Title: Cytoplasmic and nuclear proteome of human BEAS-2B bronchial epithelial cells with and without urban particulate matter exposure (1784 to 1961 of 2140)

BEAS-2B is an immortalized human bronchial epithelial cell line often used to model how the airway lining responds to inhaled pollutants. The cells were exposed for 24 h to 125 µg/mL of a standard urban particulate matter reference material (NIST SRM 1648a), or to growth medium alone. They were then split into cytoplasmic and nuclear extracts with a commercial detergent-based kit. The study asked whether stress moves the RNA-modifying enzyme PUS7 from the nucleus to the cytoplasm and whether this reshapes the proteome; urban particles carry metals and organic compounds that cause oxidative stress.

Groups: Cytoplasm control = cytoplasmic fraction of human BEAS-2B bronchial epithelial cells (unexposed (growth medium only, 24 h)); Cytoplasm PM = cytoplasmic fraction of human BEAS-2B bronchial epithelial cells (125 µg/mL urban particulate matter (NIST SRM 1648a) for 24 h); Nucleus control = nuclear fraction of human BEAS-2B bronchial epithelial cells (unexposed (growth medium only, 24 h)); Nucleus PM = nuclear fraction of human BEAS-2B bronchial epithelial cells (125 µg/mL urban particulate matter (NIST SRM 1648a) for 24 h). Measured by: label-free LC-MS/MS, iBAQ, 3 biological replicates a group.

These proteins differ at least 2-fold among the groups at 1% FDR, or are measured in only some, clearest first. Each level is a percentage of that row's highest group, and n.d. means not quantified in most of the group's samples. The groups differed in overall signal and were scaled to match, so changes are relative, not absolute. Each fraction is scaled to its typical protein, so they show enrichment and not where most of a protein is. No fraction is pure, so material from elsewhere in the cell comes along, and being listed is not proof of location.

Phosphomevalonate kinase (PMVK): Cytoplasm control = 100, Cytoplasm PM = 55, Nucleus control = n.d., Nucleus PM = n.d.; Heat shock protein beta-1 (HSPB1): Cytoplasm control = 100, Cytoplasm PM = 75, Nucleus control = n.d., Nucleus PM = n.d.; Large ribosomal subunit protein bL12m (MRPL12): Cytoplasm control = 45, Cytoplasm PM = 100, Nucleus control = n.d., Nucleus PM = n.d.; DNA methyltransferase 1-associated protein 1 (DMAP1): Cytoplasm control = n.d., Cytoplasm PM = n.d., Nucleus control = 55, Nucleus PM = 100; Protein S100-A11 (S100A11): Cytoplasm control = 56, Cytoplasm PM = 100, Nucleus control = n.d., Nucleus PM = n.d.; Na(+)/H(+) exchange regulatory cofactor NHE-RF2 (NHERF2): Cytoplasm control = n.d., Cytoplasm PM = n.d., Nucleus control = 35, Nucleus PM = 100; RNA binding protein fox-1 homolog 2 (RBFOX2/RBFOX1): Cytoplasm control = n.d., Cytoplasm PM = n.d., Nucleus control = 100, Nucleus PM = 47; Nuclear transcription factor Y subunit beta (NFYB): Cytoplasm control = n.d., Cytoplasm PM = n.d., Nucleus control = 67, Nucleus PM = 100.
Gamma-glutamylcyclotransferase (GGCT): Cytoplasm control = 73, Cytoplasm PM = 100, Nucleus control = n.d., Nucleus PM = n.d.; Glia maturation factor beta (GMFB): Cytoplasm control = 70, Cytoplasm PM = 100, Nucleus control = n.d., Nucleus PM = n.d.; General transcription factor 3C polypeptide 1 (GTF3C1): Cytoplasm control = n.d., Cytoplasm PM = n.d., Nucleus control = 100, Nucleus PM = 86; Chromodomain Y-like protein (CDYL): Cytoplasm control = n.d., Cytoplasm PM = n.d., Nucleus control = 100, Nucleus PM = 47; Peroxiredoxin-5, mitochondrial (PRDX5): Cytoplasm control = 76, Cytoplasm PM = 100, Nucleus control = n.d., Nucleus PM = n.d.; Ubiquitin-conjugating enzyme E2 G1 (UBE2G1): Cytoplasm control = 100, Cytoplasm PM = 51, Nucleus control = n.d., Nucleus PM = n.d.; Adenylate kinase 2, mitochondrial (AK2): Cytoplasm control = 54, Cytoplasm PM = 100, Nucleus control = n.d., Nucleus PM = n.d.; Death-inducer obliterator 1 (DIDO1): Cytoplasm control = n.d., Cytoplasm PM = n.d., Nucleus control = 100, Nucleus PM = 60.
Nucleus accumbens-associated protein 1 (NACC1): Cytoplasm control = n.d., Cytoplasm PM = n.d., Nucleus control = 100, Nucleus PM = 66; Mediator of RNA polymerase II transcription subunit 20 (MED20): Cytoplasm control = n.d., Cytoplasm PM = n.d., Nucleus control = 100, Nucleus PM = 75; Integrator complex subunit 6 (INTS6): Cytoplasm control = n.d., Cytoplasm PM = n.d., Nucleus control = 83, Nucleus PM = 100; Coilin (COIL): Cytoplasm control = n.d., Cytoplasm PM = n.d., Nucleus control = 100, Nucleus PM = 83; GDP-L-fucose synthase (GFUS): Cytoplasm control = 100, Cytoplasm PM = 86, Nucleus control = n.d., Nucleus PM = n.d.; Apolipoprotein L2 (APOL2): Cytoplasm control = 100, Cytoplasm PM = 62, Nucleus control = n.d., Nucleus PM = n.d.; Serine/threonine-protein phosphatase CPPED1 (CPPED1): Cytoplasm control = 100, Cytoplasm PM = 77, Nucleus control = n.d., Nucleus PM = n.d.; Molybdopterin synthase catalytic subunit (MOCS2): Cytoplasm control = 73, Cytoplasm PM = 100, Nucleus control = n.d., Nucleus PM = n.d..
Scaffold attachment factor B2 (SAFB2): Cytoplasm control = n.d., Cytoplasm PM = n.d., Nucleus control = 67, Nucleus PM = 100; B-cell CLL/lymphoma 7 protein family member B (BCL7B): Cytoplasm control = n.d., Cytoplasm PM = n.d., Nucleus control = 51, Nucleus PM = 100; Arginine and glutamate-rich protein 1 (ARGLU1): Cytoplasm control = n.d., Cytoplasm PM = n.d., Nucleus control = 100, Nucleus PM = 50; Cysteine and glycine-rich protein 2 (CSRP2): Cytoplasm control = n.d., Cytoplasm PM = n.d., Nucleus control = 48, Nucleus PM = 100; Septin-6 (SEPTIN6): Cytoplasm control = n.d., Cytoplasm PM = n.d., Nucleus control = 100, Nucleus PM = 78; Transcriptional enhancer factor TEF-1 (TEAD1): Cytoplasm control = n.d., Cytoplasm PM = n.d., Nucleus control = 100, Nucleus PM = 59; Selenoprotein F (SELENOF): Cytoplasm control = 100, Cytoplasm PM = 66, Nucleus control = n.d., Nucleus PM = n.d.; M-phase phosphoprotein 6 (MPHOSPH6): Cytoplasm control = n.d., Cytoplasm PM = n.d., Nucleus control = 78, Nucleus PM = 100.
Zinc finger RNA-binding protein (ZFR): Cytoplasm control = n.d., Cytoplasm PM = n.d., Nucleus control = 65, Nucleus PM = 100; NAD(P) transhydrogenase, mitochondrial (NNT): Cytoplasm control = 100, Cytoplasm PM = 78, Nucleus control = n.d., Nucleus PM = n.d.; Ubiquitin-fold modifier 1 (UFM1): Cytoplasm control = 100, Cytoplasm PM = 75, Nucleus control = n.d., Nucleus PM = n.d.; Ribosome biogenesis protein NOP53 (NOP53): Cytoplasm control = n.d., Cytoplasm PM = n.d., Nucleus control = 100, Nucleus PM = 68; Pirin (PIR): Cytoplasm control = 62, Cytoplasm PM = 100, Nucleus control = n.d., Nucleus PM = n.d.; RNA-binding protein MEX3D (MEX3D/MEX3B): Cytoplasm control = 100, Cytoplasm PM = 84, Nucleus control = n.d., Nucleus PM = n.d.; Structural maintenance of chromosomes flexible hinge domain-containing protein 1 (SMCHD1): Cytoplasm control = n.d., Cytoplasm PM = n.d., Nucleus control = 100, Nucleus PM = 62; Prefoldin subunit 2 (PFDN2): Cytoplasm control = 62, Cytoplasm PM = 100, Nucleus control = n.d., Nucleus PM = n.d..
Transcription factor YY2 (YY2): Cytoplasm control = n.d., Cytoplasm PM = n.d., Nucleus control = 100, Nucleus PM = 51; Cytochrome c oxidase subunit 5A, mitochondrial (COX5A): Cytoplasm control = 54, Cytoplasm PM = 100, Nucleus control = n.d., Nucleus PM = n.d.; Retinoid-inducible serine carboxypeptidase (SCPEP1): Cytoplasm control = 100, Cytoplasm PM = 63, Nucleus control = n.d., Nucleus PM = n.d.; Succinate--CoA ligase [ADP-forming] subunit beta, mitochondrial (SUCLA2): Cytoplasm control = 100, Cytoplasm PM = 80, Nucleus control = n.d., Nucleus PM = n.d.; Flavin reductase (NADPH) (BLVRB): Cytoplasm control = 70, Cytoplasm PM = 100, Nucleus control = n.d., Nucleus PM = n.d.; Thioredoxin-related transmembrane protein 2 (TMX2): Cytoplasm control = 100, Cytoplasm PM = 51, Nucleus control = 47, Nucleus PM = n.d.; DNA topoisomerase 2-beta (TOP2B): Cytoplasm control = n.d., Cytoplasm PM = n.d., Nucleus control = 69, Nucleus PM = 100; Zinc finger CCCH domain-containing protein 14 (ZC3H14): Cytoplasm control = n.d., Cytoplasm PM = n.d., Nucleus control = 66, Nucleus PM = 100.
NADH dehydrogenase [ubiquinone] 1 alpha subcomplex subunit 6 (NDUFA6): Cytoplasm control = 100, Cytoplasm PM = 59, Nucleus control = n.d., Nucleus PM = n.d.; SWI/SNF-related matrix-associated actin-dependent regulator of chromatin subfamily A member 1 (SMARCA1): Cytoplasm control = n.d., Cytoplasm PM = n.d., Nucleus control = 66, Nucleus PM = 100; Zinc finger protein 830 (ZNF830): Cytoplasm control = n.d., Cytoplasm PM = n.d., Nucleus control = 58, Nucleus PM = 100; ATP synthase peripheral stalk subunit d, mitochondrial (ATP5PD): Cytoplasm control = 51, Cytoplasm PM = 100, Nucleus control = n.d., Nucleus PM = n.d.; ATP-dependent RNA helicase DHX8 (DHX8): Cytoplasm control = n.d., Cytoplasm PM = n.d., Nucleus control = 100, Nucleus PM = 67; Phospholipid scramblase 1 (PLSCR1): Cytoplasm control = 65, Cytoplasm PM = 100, Nucleus control = n.d., Nucleus PM = n.d.; Ubiquitin carboxyl-terminal hydrolase 48 (USP48): Cytoplasm control = n.d., Cytoplasm PM = n.d., Nucleus control = 100, Nucleus PM = 68; Cell division cycle protein 27 homolog (CDC27): Cytoplasm control = n.d., Cytoplasm PM = n.d., Nucleus control = 85, Nucleus PM = 100.
ADP-ribosylation factor-like protein 6-interacting protein 6 (ARL6IP6): Cytoplasm control = n.d., Cytoplasm PM = n.d., Nucleus control = 100, Nucleus PM = 68; Derlin-2 (DERL2): Cytoplasm control = 100, Cytoplasm PM = 70, Nucleus control = n.d., Nucleus PM = n.d.; Nuclear receptor coactivator 5 (NCOA5): Cytoplasm control = n.d., Cytoplasm PM = n.d., Nucleus control = 63, Nucleus PM = 100; Haloacid dehalogenase-like hydrolase domain-containing 5 (HDHD5): Cytoplasm control = 100, Cytoplasm PM = 80, Nucleus control = n.d., Nucleus PM = n.d.; BolA-like protein 2 (BOLA2): Cytoplasm control = 55, Cytoplasm PM = 100, Nucleus control = n.d., Nucleus PM = n.d.; Sorbin and SH3 domain-containing protein 2 (SORBS2): Cytoplasm control = n.d., Cytoplasm PM = n.d., Nucleus control = 100, Nucleus PM = 71; RING-type E3 ubiquitin-protein ligase PPIL2 (PPIL2): Cytoplasm control = n.d., Cytoplasm PM = n.d., Nucleus control = 100, Nucleus PM = 62; Apoptosis-associated speck-like protein containing a CARD (PYCARD): Cytoplasm control = 100, Cytoplasm PM = 86, Nucleus control = n.d., Nucleus PM = n.d..
BRCA2-interacting transcriptional repressor EMSY (EMSY): Cytoplasm control = n.d., Cytoplasm PM = n.d., Nucleus control = 100, Nucleus PM = 50; Aldo-keto reductase family 1 member C2 (AKR1C2): Cytoplasm control = 71, Cytoplasm PM = 100, Nucleus control = n.d., Nucleus PM = n.d.; THO complex subunit 5 (THOC5): Cytoplasm control = n.d., Cytoplasm PM = n.d., Nucleus control = 63, Nucleus PM = 100; Tumor necrosis factor alpha-induced protein 8 (TNFAIP8): Cytoplasm control = 100, Cytoplasm PM = 64, Nucleus control = n.d., Nucleus PM = n.d.; Inhibitor of growth protein 2 (ING2): Cytoplasm control = n.d., Cytoplasm PM = n.d., Nucleus control = 100, Nucleus PM = 66; Transcriptional repressor protein YY1 (YY1): Cytoplasm control = n.d., Cytoplasm PM = n.d., Nucleus control = 100, Nucleus PM = 69; Huntingtin-interacting protein 1 (HIP1): Cytoplasm control = n.d., Cytoplasm PM = n.d., Nucleus control = 70, Nucleus PM = 100; Caspase-3 (CASP3): Cytoplasm control = 100, Cytoplasm PM = 54, Nucleus control = n.d., Nucleus PM = n.d..
Steroid receptor RNA activator 1 (SRA1): Cytoplasm control = 52, Cytoplasm PM = 100, Nucleus control = n.d., Nucleus PM = n.d.; Large ribosomal subunit protein uL18m (MRPL18): Cytoplasm control = 100, Cytoplasm PM = 62, Nucleus control = n.d., Nucleus PM = n.d.; ADP-ribosylhydrolase ARH3 (ADPRS): Cytoplasm control = 100, Cytoplasm PM = 71, Nucleus control = n.d., Nucleus PM = n.d.; Transcriptional repressor p66-alpha (GATAD2A): Cytoplasm control = n.d., Cytoplasm PM = n.d., Nucleus control = 100, Nucleus PM = 87; POU domain, class 2, transcription factor 1 (POU2F1): Cytoplasm control = n.d., Cytoplasm PM = n.d., Nucleus control = 61, Nucleus PM = 100; ATP-dependent Clp protease proteolytic subunit, mitochondrial (CLPP): Cytoplasm control = 64, Cytoplasm PM = 100, Nucleus control = n.d., Nucleus PM = n.d.; Small ribosomal subunit protein bS16m (MRPS16): Cytoplasm control = 100, Cytoplasm PM = 71, Nucleus control = n.d., Nucleus PM = n.d.; Inosine triphosphate pyrophosphatase (ITPA): Cytoplasm control = 64, Cytoplasm PM = 100, Nucleus control = n.d., Nucleus PM = n.d..
Lysine-specific demethylase 2A (KDM2A): Cytoplasm control = n.d., Cytoplasm PM = n.d., Nucleus control = 100, Nucleus PM = 72; Nuclear transcription factor Y subunit gamma (NFYC): Cytoplasm control = n.d., Cytoplasm PM = n.d., Nucleus control = 68, Nucleus PM = 100; Proton-coupled zinc antiporter SLC30A1 (SLC30A1): Cytoplasm control = 66, Cytoplasm PM = 100, Nucleus control = n.d., Nucleus PM = n.d.; Methyl-CpG-binding domain protein 2 (MBD2): Cytoplasm control = n.d., Cytoplasm PM = n.d., Nucleus control = 83, Nucleus PM = 100; SRA stem-loop-interacting RNA-binding protein, mitochondrial (SLIRP): Cytoplasm control = 61, Cytoplasm PM = 100, Nucleus control = n.d., Nucleus PM = n.d.; Cleavage stimulation factor subunit 3 (CSTF3): Cytoplasm control = n.d., Cytoplasm PM = n.d., Nucleus control = 77, Nucleus PM = 100; Polynucleotide 5'-hydroxyl-kinase NOL9 (NOL9): Cytoplasm control = n.d., Cytoplasm PM = n.d., Nucleus control = 67, Nucleus PM = 100; DNA-directed RNA polymerase I subunit RPA1 (POLR1A): Cytoplasm control = n.d., Cytoplasm PM = n.d., Nucleus control = 100, Nucleus PM = 67.
SWI/SNF-related matrix-associated actin-dependent regulator of chromatin subfamily A member 5 (SMARCA5): Cytoplasm control = n.d., Cytoplasm PM = n.d., Nucleus control = 92, Nucleus PM = 100; Large ribosomal subunit protein mL41 (MRPL41): Cytoplasm control = 100, Cytoplasm PM = 76, Nucleus control = n.d., Nucleus PM = n.d.; NEDD8-activating enzyme E1 catalytic subunit (UBA3): Cytoplasm control = 72, Cytoplasm PM = 100, Nucleus control = n.d., Nucleus PM = n.d.; Targeting protein for Xklp2 (TPX2): Cytoplasm control = n.d., Cytoplasm PM = n.d., Nucleus control = 100, Nucleus PM = 74; MRG/MORF4L-binding protein (MRGBP): Cytoplasm control = n.d., Cytoplasm PM = n.d., Nucleus control = 64, Nucleus PM = 100; Protein YIF1A (YIF1A): Cytoplasm control = 100, Cytoplasm PM = 59, Nucleus control = n.d., Nucleus PM = n.d.; BET1 homolog (BET1): Cytoplasm control = 71, Cytoplasm PM = 100, Nucleus control = 70, Nucleus PM = n.d.; Aldehyde dehydrogenase family 16 member A1 (ALDH16A1): Cytoplasm control = 100, Cytoplasm PM = 88, Nucleus control = n.d., Nucleus PM = n.d..
Small ribosomal subunit protein mS26 (MRPS26): Cytoplasm control = 100, Cytoplasm PM = 69, Nucleus control = n.d., Nucleus PM = n.d.; Protein virilizer homolog (VIRMA): Cytoplasm control = n.d., Cytoplasm PM = n.d., Nucleus control = 100, Nucleus PM = 61; Chromatin modification-related protein MEAF6 (MEAF6): Cytoplasm control = n.d., Cytoplasm PM = n.d., Nucleus control = 63, Nucleus PM = 100; Succinate--CoA ligase [ADP/GDP-forming] subunit alpha, mitochondrial (SUCLG1): Cytoplasm control = 100, Cytoplasm PM = 71, Nucleus control = n.d., Nucleus PM = n.d.; Zinc finger and BTB domain-containing protein 7A (ZBTB7A): Cytoplasm control = n.d., Cytoplasm PM = n.d., Nucleus control = 100, Nucleus PM = 69; Nicotinamide/nicotinic acid mononucleotide adenylyltransferase 1 (NMNAT1): Cytoplasm control = n.d., Cytoplasm PM = n.d., Nucleus control = 65, Nucleus PM = 100; Sorting nexin-12 (SNX12): Cytoplasm control = 62, Cytoplasm PM = 100, Nucleus control = n.d., Nucleus PM = n.d.; RNA-binding protein 34 (RBM34): Cytoplasm control = n.d., Cytoplasm PM = n.d., Nucleus control = 100, Nucleus PM = 92.
Protein YIPF5 (YIPF5): Cytoplasm control = 100, Cytoplasm PM = 75, Nucleus control = n.d., Nucleus PM = n.d.; Retinoic acid receptor RXR-alpha (RXRA): Cytoplasm control = n.d., Cytoplasm PM = n.d., Nucleus control = 62, Nucleus PM = 100; Annexin A8-like protein 1 (ANXA8L1): Cytoplasm control = 67, Cytoplasm PM = 100, Nucleus control = n.d., Nucleus PM = n.d.; E3 ubiquitin-protein ligase UHRF1 (UHRF1): Cytoplasm control = n.d., Cytoplasm PM = n.d., Nucleus control = 100, Nucleus PM = 77; Lysine-specific histone demethylase 1A (KDM1A): Cytoplasm control = n.d., Cytoplasm PM = n.d., Nucleus control = 74, Nucleus PM = 100; Deoxynucleotidyltransferase terminal-interacting protein 2 (DNTTIP2): Cytoplasm control = n.d., Cytoplasm PM = n.d., Nucleus control = 100, Nucleus PM = 66; Distal membrane-arm assembly complex protein 1 (DMAC1): Cytoplasm control = 100, Cytoplasm PM = 69, Nucleus control = n.d., Nucleus PM = n.d.; Charged multivesicular body protein 6 (CHMP6): Cytoplasm control = 72, Cytoplasm PM = 100, Nucleus control = n.d., Nucleus PM = n.d..
Large ribosomal subunit protein bL34m (MRPL34): Cytoplasm control = 100, Cytoplasm PM = 76, Nucleus control = n.d., Nucleus PM = n.d.; Ubiquitin-related modifier 1 (URM1): Cytoplasm control = 100, Cytoplasm PM = 66, Nucleus control = n.d., Nucleus PM = n.d.; CXXC motif containing zinc binding protein (CZIB): Cytoplasm control = 67, Cytoplasm PM = 100, Nucleus control = n.d., Nucleus PM = n.d.; Scavenger receptor class B member 1 (SCARB1): Cytoplasm control = 68, Cytoplasm PM = 100, Nucleus control = n.d., Nucleus PM = n.d.; DNA-directed RNA polymerase I subunit RPA43 (POLR1F): Cytoplasm control = n.d., Cytoplasm PM = n.d., Nucleus control = 100, Nucleus PM = 77; ATP synthase peripheral stalk subunit OSCP, mitochondrial (ATP5PO): Cytoplasm control = 66, Cytoplasm PM = 100, Nucleus control = n.d., Nucleus PM = n.d.; Catalase (CAT): Cytoplasm control = 78, Cytoplasm PM = 100, Nucleus control = n.d., Nucleus PM = n.d.; DNA-directed RNA polymerase I subunit RPA49 (POLR1E): Cytoplasm control = n.d., Cytoplasm PM = n.d., Nucleus control = 100, Nucleus PM = 79.
Adenine phosphoribosyltransferase (APRT): Cytoplasm control = 73, Cytoplasm PM = 100, Nucleus control = n.d., Nucleus PM = n.d.; Ribosomal L1 domain-containing protein 1 (RSL1D1): Cytoplasm control = n.d., Cytoplasm PM = n.d., Nucleus control = 74, Nucleus PM = 100; Leukocyte surface antigen CD47 (CD47): Cytoplasm control = 100, Cytoplasm PM = 73, Nucleus control = n.d., Nucleus PM = n.d.; Branched-chain-amino-acid aminotransferase, mitochondrial (BCAT2): Cytoplasm control = 100, Cytoplasm PM = 69, Nucleus control = n.d., Nucleus PM = n.d.; ADP-ribosylation factor-like protein 3 (ARL3): Cytoplasm control = 100, Cytoplasm PM = 68, Nucleus control = n.d., Nucleus PM = n.d.; YLP motif-containing protein 1 (YLPM1): Cytoplasm control = n.d., Cytoplasm PM = n.d., Nucleus control = 77, Nucleus PM = 100; GTP-binding protein Rheb (RHEB): Cytoplasm control = 76, Cytoplasm PM = 100, Nucleus control = n.d., Nucleus PM = n.d.; Origin recognition complex subunit 5 (ORC5): Cytoplasm control = n.d., Cytoplasm PM = n.d., Nucleus control = 92, Nucleus PM = 100.
Small subunit processome component 20 homolog (UTP20): Cytoplasm control = n.d., Cytoplasm PM = n.d., Nucleus control = 90, Nucleus PM = 100; Serine/Arginine-related protein 53 (RSRC1): Cytoplasm control = n.d., Cytoplasm PM = n.d., Nucleus control = 76, Nucleus PM = 100; E1A-binding protein p400 (EP400): Cytoplasm control = n.d., Cytoplasm PM = n.d., Nucleus control = 100, Nucleus PM = 77; S1 RNA-binding domain-containing protein 1 (SRBD1): Cytoplasm control = n.d., Cytoplasm PM = n.d., Nucleus control = 76, Nucleus PM = 100; Mediator of RNA polymerase II transcription subunit 24 (MED24): Cytoplasm control = n.d., Cytoplasm PM = n.d., Nucleus control = 100, Nucleus PM = 91; Mediator of RNA polymerase II transcription subunit 12 (MED12): Cytoplasm control = n.d., Cytoplasm PM = n.d., Nucleus control = 66, Nucleus PM = 100; Integrator complex subunit 5 (INTS5): Cytoplasm control = n.d., Cytoplasm PM = n.d., Nucleus control = 71, Nucleus PM = 100; Sigma non-opioid intracellular receptor 1 (SIGMAR1): Cytoplasm control = 100, Cytoplasm PM = 71, Nucleus control = n.d., Nucleus PM = n.d..
Coiled-coil domain-containing protein 134 (CCDC134): Cytoplasm control = 71, Cytoplasm PM = 100, Nucleus control = n.d., Nucleus PM = n.d.; THO complex subunit 7 (THOC7): Cytoplasm control = n.d., Cytoplasm PM = n.d., Nucleus control = 77, Nucleus PM = 100; SWI/SNF-related matrix-associated actin-dependent regulator of chromatin subfamily B member 1 (SMARCB1): Cytoplasm control = n.d., Cytoplasm PM = n.d., Nucleus control = 100, Nucleus PM = 78; Large ribosomal subunit protein mL49 (MRPL49): Cytoplasm control = 72, Cytoplasm PM = 100, Nucleus control = n.d., Nucleus PM = n.d.; Mannose-1-phosphate guanylyltransferase catalytic subunit beta (GMPPB): Cytoplasm control = 78, Cytoplasm PM = 100, Nucleus control = n.d., Nucleus PM = n.d.; U4/U6.U5 small nuclear ribonucleoprotein 27 kDa protein (SNRNP27): Cytoplasm control = n.d., Cytoplasm PM = n.d., Nucleus control = 100, Nucleus PM = 71; Superoxide dismutase [Mn], mitochondrial (SOD2): Cytoplasm control = 71, Cytoplasm PM = 100, Nucleus control = n.d., Nucleus PM = n.d.; Cytochrome c oxidase assembly factor 3 homolog, mitochondrial (COA3): Cytoplasm control = 73, Cytoplasm PM = 100, Nucleus control = n.d., Nucleus PM = n.d..
Lysosomal protective protein (CTSA): Cytoplasm control = 100, Cytoplasm PM = 72, Nucleus control = n.d., Nucleus PM = n.d.; Calcium homeostasis endoplasmic reticulum protein (CHERP): Cytoplasm control = n.d., Cytoplasm PM = n.d., Nucleus control = 100, Nucleus PM = 93; Thioredoxin domain-containing protein 12 (TXNDC12): Cytoplasm control = 74, Cytoplasm PM = 100, Nucleus control = n.d., Nucleus PM = n.d.; Succinate dehydrogenase [ubiquinone] iron-sulfur subunit, mitochondrial (SDHB): Cytoplasm control = 70, Cytoplasm PM = 100, Nucleus control = n.d., Nucleus PM = n.d.; m7GpppX diphosphatase (DCPS): Cytoplasm control = 100, Cytoplasm PM = 77, Nucleus control = n.d., Nucleus PM = n.d.; Small ribosomal subunit protein uS17m (MRPS17): Cytoplasm control = 100, Cytoplasm PM = 76, Nucleus control = n.d., Nucleus PM = n.d.; MYND-type zinc finger-containing chromatin reader ZMYND8 (ZMYND8): Cytoplasm control = n.d., Cytoplasm PM = n.d., Nucleus control = 100, Nucleus PM = 94; Inositol monophosphatase 1 (IMPA1): Cytoplasm control = 69, Cytoplasm PM = 100, Nucleus control = n.d., Nucleus PM = n.d..
Mannose-6-phosphate isomerase (MPI): Cytoplasm control = 100, Cytoplasm PM = 77, Nucleus control = n.d., Nucleus PM = n.d.; NudC domain-containing protein 3 (NUDCD3): Cytoplasm control = 100, Cytoplasm PM = 72, Nucleus control = n.d., Nucleus PM = n.d.; Upstream stimulatory factor 2 (USF2): Cytoplasm control = n.d., Cytoplasm PM = n.d., Nucleus control = 71, Nucleus PM = 100; Protein-L-isoaspartate(D-aspartate) O-methyltransferase (PCMT1): Cytoplasm control = 68, Cytoplasm PM = 100, Nucleus control = n.d., Nucleus PM = n.d.; PDZ and LIM domain protein 2 (PDLIM2): Cytoplasm control = n.d., Cytoplasm PM = n.d., Nucleus control = 73, Nucleus PM = 100; Adenosine 5'-monophosphoramidase HINT1 (HINT1): Cytoplasm control = 70, Cytoplasm PM = 100, Nucleus control = n.d., Nucleus PM = n.d.; PHD finger protein 3 (PHF3): Cytoplasm control = n.d., Cytoplasm PM = n.d., Nucleus control = 100, Nucleus PM = 77; Proteasome subunit beta type-8 (PSMB8): Cytoplasm control = 70, Cytoplasm PM = 100, Nucleus control = n.d., Nucleus PM = n.d..
TATA-box-binding protein (TBP/TBPL2): Cytoplasm control = n.d., Cytoplasm PM = n.d., Nucleus control = 79, Nucleus PM = 100; DNA-directed RNA polymerase I subunit RPA2 (POLR1B): Cytoplasm control = n.d., Cytoplasm PM = n.d., Nucleus control = 100, Nucleus PM = 78; 28 kDa heat- and acid-stable phosphoprotein (PDAP1): Cytoplasm control = 100, Cytoplasm PM = 79, Nucleus control = n.d., Nucleus PM = n.d.; Matrix-remodeling-associated protein 7 (MXRA7): Cytoplasm control = 71, Cytoplasm PM = 100, Nucleus control = n.d., Nucleus PM = n.d.; Chromatin assembly factor 1 subunit A (CHAF1A): Cytoplasm control = n.d., Cytoplasm PM = n.d., Nucleus control = 100, Nucleus PM = 82; Polymerase delta-interacting protein 3 (POLDIP3): Cytoplasm control = n.d., Cytoplasm PM = n.d., Nucleus control = 72, Nucleus PM = 100; COP9 signalosome complex subunit 8 (COPS8): Cytoplasm control = 75, Cytoplasm PM = 100, Nucleus control = n.d., Nucleus PM = n.d.; Integrator complex subunit 7 (INTS7): Cytoplasm control = n.d., Cytoplasm PM = n.d., Nucleus control = 76, Nucleus PM = 100.
General transcription factor 3C polypeptide 2 (GTF3C2): Cytoplasm control = n.d., Cytoplasm PM = n.d., Nucleus control = 100, Nucleus PM = 76; Ubiquitin-conjugating enzyme E2 N (UBE2N/UBE2NL): Cytoplasm control = 72, Cytoplasm PM = 100, Nucleus control = n.d., Nucleus PM = n.d.; AH receptor-interacting protein (AIP): Cytoplasm control = 84, Cytoplasm PM = 100, Nucleus control = n.d., Nucleus PM = n.d.; B-cell CLL/lymphoma 7 protein family member C (BCL7C): Cytoplasm control = n.d., Cytoplasm PM = n.d., Nucleus control = 82, Nucleus PM = 100; RRP15-like protein (RRP15): Cytoplasm control = n.d., Cytoplasm PM = n.d., Nucleus control = 100, Nucleus PM = 73; Heme-binding protein 2 (HEBP2): Cytoplasm control = 78, Cytoplasm PM = 100, Nucleus control = n.d., Nucleus PM = n.d.; Bromodomain-containing protein 7 (BRD7): Cytoplasm control = n.d., Cytoplasm PM = n.d., Nucleus control = 100, Nucleus PM = 79; Cip1-interacting zinc finger protein (CIZ1): Cytoplasm control = n.d., Cytoplasm PM = n.d., Nucleus control = 80, Nucleus PM = 100.
DNA-directed RNA polymerase II subunit RPB9 (POLR2I): Cytoplasm control = n.d., Cytoplasm PM = n.d., Nucleus control = 100, Nucleus PM = 79; General transcription factor 3C polypeptide 3 (GTF3C3): Cytoplasm control = n.d., Cytoplasm PM = n.d., Nucleus control = 100, Nucleus PM = 79.